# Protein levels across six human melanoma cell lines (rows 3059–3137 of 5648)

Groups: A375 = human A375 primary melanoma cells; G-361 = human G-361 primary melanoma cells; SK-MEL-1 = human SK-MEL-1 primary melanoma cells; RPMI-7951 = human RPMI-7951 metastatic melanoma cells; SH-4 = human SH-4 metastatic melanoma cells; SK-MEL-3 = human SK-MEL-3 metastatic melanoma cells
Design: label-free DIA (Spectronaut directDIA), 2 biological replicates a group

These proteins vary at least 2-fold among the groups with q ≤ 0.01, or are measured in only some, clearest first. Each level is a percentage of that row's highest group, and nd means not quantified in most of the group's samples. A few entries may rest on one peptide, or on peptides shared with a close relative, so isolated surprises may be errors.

1-phosphatidylinositol 4,5-bisphosphate phosphodiesterase beta-1 (PLCB1)  A375 = 36, G-361 = 41, SK-MEL-1 = nd, RPMI-7951 = 71, SH-4 = 24, SK-MEL-3 = 100
LIM domain-binding protein 1 (LDB1)  A375 = 100, G-361 = 37, SK-MEL-1 = 32, RPMI-7951 = 90, SH-4 = 41, SK-MEL-3 = 46
TRAF-type zinc finger domain-containing protein 1 (TRAFD1)  A375 = 97, G-361 = 41, SK-MEL-1 = 26, RPMI-7951 = 100, SH-4 = 69, SK-MEL-3 = 63
RNA ligase 1 (RLIG1)  A375 = 100, G-361 = 59, SK-MEL-1 = 30, RPMI-7951 = 34, SH-4 = 32, SK-MEL-3 = 54
Zinc transporter ZIP1 (SLC39A1)  A375 = 46, G-361 = 69, SK-MEL-1 = 42, RPMI-7951 = 24, SH-4 = 60, SK-MEL-3 = 100
Non-homologous end-joining factor 1 (NHEJ1)  A375 = 43, G-361 = 53, SK-MEL-1 = 31, RPMI-7951 = 76, SH-4 = 40, SK-MEL-3 = 100
DnaJ homolog subfamily C member 10 (DNAJC10)  A375 = 32, G-361 = 78, SK-MEL-1 = 79, RPMI-7951 = 80, SH-4 = 81, SK-MEL-3 = 100
SWI/SNF-related matrix-associated actin-dependent regulator of chromatin subfamily D member 1 (SMARCD1)  A375 = 100, G-361 = 52, SK-MEL-1 = 37, RPMI-7951 = 80, SH-4 = 39, SK-MEL-3 = 37
Rho GTPase-activating protein 5 (ARHGAP5)  A375 = 100, G-361 = 55, SK-MEL-1 = 78, RPMI-7951 = 37, SH-4 = 95, SK-MEL-3 = 40
Nectin-2 (NECTIN2)  A375 = 49, G-361 = 24, SK-MEL-1 = 25, RPMI-7951 = 100, SH-4 = 46, SK-MEL-3 = 27
Kinetochore-associated protein NSL1 homolog (NSL1)  A375 = 100, G-361 = 33, SK-MEL-1 = 69, RPMI-7951 = 94, SH-4 = 70, SK-MEL-3 = 61
Beta-centractin (ACTR1B)  A375 = 96, G-361 = 55, SK-MEL-1 = 34, RPMI-7951 = 100, SH-4 = 61, SK-MEL-3 = 62
BRCA2 and CDKN1A-interacting protein (BCCIP)  A375 = 100, G-361 = 43, SK-MEL-1 = 52, RPMI-7951 = 62, SH-4 = 46, SK-MEL-3 = 35
DDB1- and CUL4-associated factor 11 (DCAF11)  A375 = 38, G-361 = 32, SK-MEL-1 = 100, RPMI-7951 = 65, SH-4 = 43, SK-MEL-3 = 41
SRSF protein kinase 1 (SRPK1)  A375 = 51, G-361 = 35, SK-MEL-1 = 80, RPMI-7951 = 55, SH-4 = 100, SK-MEL-3 = 36
Endonuclease 8-like 2 (NEIL2)  A375 = 24, G-361 = 27, SK-MEL-1 = 63, RPMI-7951 = 43, SH-4 = 100, SK-MEL-3 = 33
A-kinase anchor protein 8-like (AKAP8L)  A375 = 100, G-361 = 84, SK-MEL-1 = 41, RPMI-7951 = 91, SH-4 = 37, SK-MEL-3 = 68
14-3-3 protein theta (YWHAQ)  A375 = 42, G-361 = 42, SK-MEL-1 = 44, RPMI-7951 = 100, SH-4 = 56, SK-MEL-3 = 38
Cohesin subunit SA-3 (STAG3)  A375 = 25, G-361 = 100, SK-MEL-1 = nd, RPMI-7951 = 86, SH-4 = nd, SK-MEL-3 = 58
Vesicle transport through interaction with t-SNAREs homolog 1B (VTI1B)  A375 = 31, G-361 = 37, SK-MEL-1 = 100, RPMI-7951 = 48, SH-4 = 86, SK-MEL-3 = 61
LIM domain kinase 2 (LIMK2)  A375 = 28, G-361 = 58, SK-MEL-1 = 34, RPMI-7951 = 30, SH-4 = 64, SK-MEL-3 = 100
F-BAR and double SH3 domains protein 1 (FCHSD1)  A375 = 41, G-361 = 53, SK-MEL-1 = 63, RPMI-7951 = 32, SH-4 = 100, SK-MEL-3 = 63
Gamma-tubulin complex component 3 (TUBGCP3)  A375 = 100, G-361 = 38, SK-MEL-1 = 53, RPMI-7951 = 34, SH-4 = 57, SK-MEL-3 = 41
ADP-ribosylation factor-like protein 15 (ARL15)  A375 = 100, G-361 = 58, SK-MEL-1 = 53, RPMI-7951 = 44, SH-4 = 91, SK-MEL-3 = 24
Transmembrane and coiled-coil domain-containing protein 4 (TMCO4)  A375 = 100, G-361 = 50, SK-MEL-1 = 71, RPMI-7951 = 46, SH-4 = 67, SK-MEL-3 = 26
Threonine synthase-like 2 (THNSL2)  A375 = 100, G-361 = 44, SK-MEL-1 = 15, RPMI-7951 = nd, SH-4 = nd, SK-MEL-3 = 64
Constitutive coactivator of PPAR-gamma-like protein 1 (FAM120A)  A375 = 72, G-361 = 100, SK-MEL-1 = 39, RPMI-7951 = 59, SH-4 = 65, SK-MEL-3 = 45
Zinc finger HIT domain-containing protein 2 (ZNHIT2)  A375 = 100, G-361 = 61, SK-MEL-1 = 31, RPMI-7951 = 35, SH-4 = 35, SK-MEL-3 = 52
Protein unc-119 homolog B (UNC119B)  A375 = 56, G-361 = 39, SK-MEL-1 = 100, RPMI-7951 = 36, SH-4 = 44, SK-MEL-3 = 70
Paired amphipathic helix protein Sin3b (SIN3B)  A375 = 60, G-361 = 100, SK-MEL-1 = 32, RPMI-7951 = 62, SH-4 = 46, SK-MEL-3 = 59
Rho guanine nucleotide exchange factor 7 (ARHGEF7)  A375 = 100, G-361 = 71, SK-MEL-1 = 65, RPMI-7951 = 34, SH-4 = 39, SK-MEL-3 = 84
ADP-sugar pyrophosphatase (NUDT5)  A375 = 96, G-361 = 64, SK-MEL-1 = 56, RPMI-7951 = 100, SH-4 = 71, SK-MEL-3 = 37
Manganese-dependent ADP-ribose/CDP-alcohol diphosphatase (ADPRM)  A375 = 100, G-361 = 36, SK-MEL-1 = 45, RPMI-7951 = 28, SH-4 = 26, SK-MEL-3 = 45
Nicotinamide riboside kinase 1 (NMRK1)  A375 = 39, G-361 = 81, SK-MEL-1 = 22, RPMI-7951 = 28, SH-4 = 32, SK-MEL-3 = 100
Signal recognition particle receptor subunit alpha (SRPRA)  A375 = 77, G-361 = 70, SK-MEL-1 = 73, RPMI-7951 = 100, SH-4 = 26, SK-MEL-3 = 52
Sulfhydryl oxidase 2 (QSOX2)  A375 = 53, G-361 = 100, SK-MEL-1 = 37, RPMI-7951 = 63, SH-4 = 54, SK-MEL-3 = 89
Peroxisomal membrane protein PMP34 (SLC25A17)  A375 = 89, G-361 = 75, SK-MEL-1 = 85, RPMI-7951 = 38, SH-4 = 53, SK-MEL-3 = 100
SH3 domain-containing kinase-binding protein 1 (SH3KBP1)  A375 = 100, G-361 = 37, SK-MEL-1 = 83, RPMI-7951 = 60, SH-4 = 46, SK-MEL-3 = 47
Dihydroorotate dehydrogenase (quinone), mitochondrial (DHODH)  A375 = 100, G-361 = 76, SK-MEL-1 = 83, RPMI-7951 = 67, SH-4 = 56, SK-MEL-3 = 27
Chromatin accessibility complex protein 1 (CHRAC1)  A375 = 85, G-361 = 34, SK-MEL-1 = 39, RPMI-7951 = 100, SH-4 = 80, SK-MEL-3 = 43
Selenoprotein H (SELENOH)  A375 = 87, G-361 = 32, SK-MEL-1 = 100, RPMI-7951 = 89, SH-4 = 78, SK-MEL-3 = 24
Jupiter microtubule associated homolog 1 (JPT1)  A375 = 79, G-361 = 39, SK-MEL-1 = 95, RPMI-7951 = 68, SH-4 = 100, SK-MEL-3 = 33
Nucleotide sugar transporter SLC35D1 (SLC35D1)  A375 = 42, G-361 = 46, SK-MEL-1 = 31, RPMI-7951 = 100, SH-4 = 23, SK-MEL-3 = 54
Rho GTPase-activating protein 1 (ARHGAP1)  A375 = 56, G-361 = 58, SK-MEL-1 = 100, RPMI-7951 = 41, SH-4 = 39, SK-MEL-3 = 52
PHD finger protein 3 (PHF3)  A375 = 88, G-361 = 52, SK-MEL-1 = 57, RPMI-7951 = 100, SH-4 = 43, SK-MEL-3 = 34
Sorting nexin-19 (SNX19)  A375 = 33, G-361 = 30, SK-MEL-1 = 71, RPMI-7951 = 26, SH-4 = 30, SK-MEL-3 = 100
Cytosolic endo-beta-N-acetylglucosaminidase (ENGASE)  A375 = 42, G-361 = 30, SK-MEL-1 = 66, RPMI-7951 = 36, SH-4 = 33, SK-MEL-3 = 100
Translin (TSN)  A375 = 38, G-361 = 100, SK-MEL-1 = 85, RPMI-7951 = 65, SH-4 = 81, SK-MEL-3 = 97
Glyoxylate reductase/hydroxypyruvate reductase (GRHPR)  A375 = 84, G-361 = 100, SK-MEL-1 = 51, RPMI-7951 = 46, SH-4 = 77, SK-MEL-3 = 37
Polyadenylate-binding protein 4 (PABPC4)  A375 = 100, G-361 = 78, SK-MEL-1 = 79, RPMI-7951 = 60, SH-4 = 36, SK-MEL-3 = 71
TATA-binding protein-associated factor 172 (BTAF1)  A375 = 100, G-361 = 41, SK-MEL-1 = 98, RPMI-7951 = 73, SH-4 = 95, SK-MEL-3 = 40
Golgi to ER traffic protein 4 homolog (GET4)  A375 = 39, G-361 = 55, SK-MEL-1 = 79, RPMI-7951 = 40, SH-4 = 44, SK-MEL-3 = 100
Sialin (SLC17A5)  A375 = 17, G-361 = 100, SK-MEL-1 = 34, RPMI-7951 = 36, SH-4 = 21, SK-MEL-3 = 38
Polypeptide N-acetylgalactosaminyltransferase 11 (GALNT11)  A375 = 28, G-361 = 81, SK-MEL-1 = 93, RPMI-7951 = 47, SH-4 = 100, SK-MEL-3 = 76
Coiled-coil domain-containing protein 102A (CCDC102A)  A375 = 100, G-361 = 27, SK-MEL-1 = 43, RPMI-7951 = 59, SH-4 = 59, SK-MEL-3 = 43
Sodium-dependent multivitamin transporter (SLC5A6)  A375 = 21, G-361 = 22, SK-MEL-1 = 34, RPMI-7951 = 21, SH-4 = 100, SK-MEL-3 = 36
Crooked neck-like protein 1 (CRNKL1)  A375 = 78, G-361 = 100, SK-MEL-1 = 33, RPMI-7951 = 85, SH-4 = 65, SK-MEL-3 = 95
Histone-lysine N-methyltransferase SMYD3 (SMYD3)  A375 = 46, G-361 = 33, SK-MEL-1 = 50, RPMI-7951 = 54, SH-4 = 100, SK-MEL-3 = 30
Glycerol-3-phosphate acyltransferase 3 (GPAT3)  A375 = 74, G-361 = 39, SK-MEL-1 = 24, RPMI-7951 = 58, SH-4 = 38, SK-MEL-3 = 100
Protein FAM234B (FAM234B)  A375 = 100, G-361 = 45, SK-MEL-1 = 68, RPMI-7951 = 27, SH-4 = 77, SK-MEL-3 = 39
Enolase-phosphatase E1 (ENOPH1)  A375 = 50, G-361 = 50, SK-MEL-1 = 100, RPMI-7951 = 39, SH-4 = 63, SK-MEL-3 = 59
TP53-binding protein 1 (TP53BP1)  A375 = 46, G-361 = 100, SK-MEL-1 = 47, RPMI-7951 = 93, SH-4 = 61, SK-MEL-3 = 39
Peroxiredoxin-2 (PRDX2)  A375 = 100, G-361 = 47, SK-MEL-1 = 81, RPMI-7951 = 34, SH-4 = 52, SK-MEL-3 = 34
All-trans retinoic acid-induced differentiation factor (ATRAID)  A375 = 21, G-361 = 45, SK-MEL-1 = 22, RPMI-7951 = 27, SH-4 = 32, SK-MEL-3 = 100
Growth hormone-inducible transmembrane protein (GHITM)  A375 = 54, G-361 = 20, SK-MEL-1 = 100, RPMI-7951 = 73, SH-4 = 86, SK-MEL-3 = 60
BBSome complex member BBS5 (BBS5)  A375 = 52, G-361 = 11, SK-MEL-1 = 100, RPMI-7951 = 46, SH-4 = 34, SK-MEL-3 = 45
Guanine nucleotide-binding protein G(I)/G(S)/G(O) subunit gamma-7 (GNG7)  A375 = 30, G-361 = 55, SK-MEL-1 = 19, RPMI-7951 = 24, SH-4 = 76, SK-MEL-3 = 100
DISP complex protein LRCH3 (LRCH3)  A375 = 37, G-361 = 100, SK-MEL-1 = 73, RPMI-7951 = 64, SH-4 = 85, SK-MEL-3 = 48
Serine/threonine-protein kinase 38-like (STK38L)  A375 = 91, G-361 = 100, SK-MEL-1 = 51, RPMI-7951 = 34, SH-4 = 44, SK-MEL-3 = 50
Microtubule-associated protein RP/EB family member 1 (MAPRE1)  A375 = 37, G-361 = 55, SK-MEL-1 = 100, RPMI-7951 = 73, SH-4 = 58, SK-MEL-3 = 94
Transmembrane protein 51 (TMEM51)  A375 = 27, G-361 = 65, SK-MEL-1 = 49, RPMI-7951 = 100, SH-4 = 24, SK-MEL-3 = 37
Mitochondrial proton/calcium exchanger protein (LETM1)  A375 = 70, G-361 = 25, SK-MEL-1 = 100, RPMI-7951 = 34, SH-4 = 40, SK-MEL-3 = 31
Sideroflexin-1 (SFXN1)  A375 = 40, G-361 = 35, SK-MEL-1 = 60, RPMI-7951 = 36, SH-4 = 54, SK-MEL-3 = 100
Ribose-phosphate pyrophosphokinase 2 (PRPS2)  A375 = 54, G-361 = 43, SK-MEL-1 = 60, RPMI-7951 = 34, SH-4 = 100, SK-MEL-3 = 48
DNA polymerase subunit gamma-2 (POLG2)  A375 = 100, G-361 = 44, SK-MEL-1 = 34, RPMI-7951 = 42, SH-4 = 35, SK-MEL-3 = 35
Fanconi anemia group D2 protein (FANCD2)  A375 = 33, G-361 = 81, SK-MEL-1 = 99, RPMI-7951 = 70, SH-4 = 100, SK-MEL-3 = 71
Dolichol kinase (DOLK)  A375 = 34, G-361 = 81, SK-MEL-1 = 16, RPMI-7951 = 44, SH-4 = 41, SK-MEL-3 = 100
GAS2-like protein 3 (GAS2L3)  A375 = 22, G-361 = 62, SK-MEL-1 = 40, RPMI-7951 = 22, SH-4 = 61, SK-MEL-3 = 100
Tetratricopeptide repeat protein 19, mitochondrial (TTC19)  A375 = 82, G-361 = 29, SK-MEL-1 = 100, RPMI-7951 = 44, SH-4 = 78, SK-MEL-3 = 80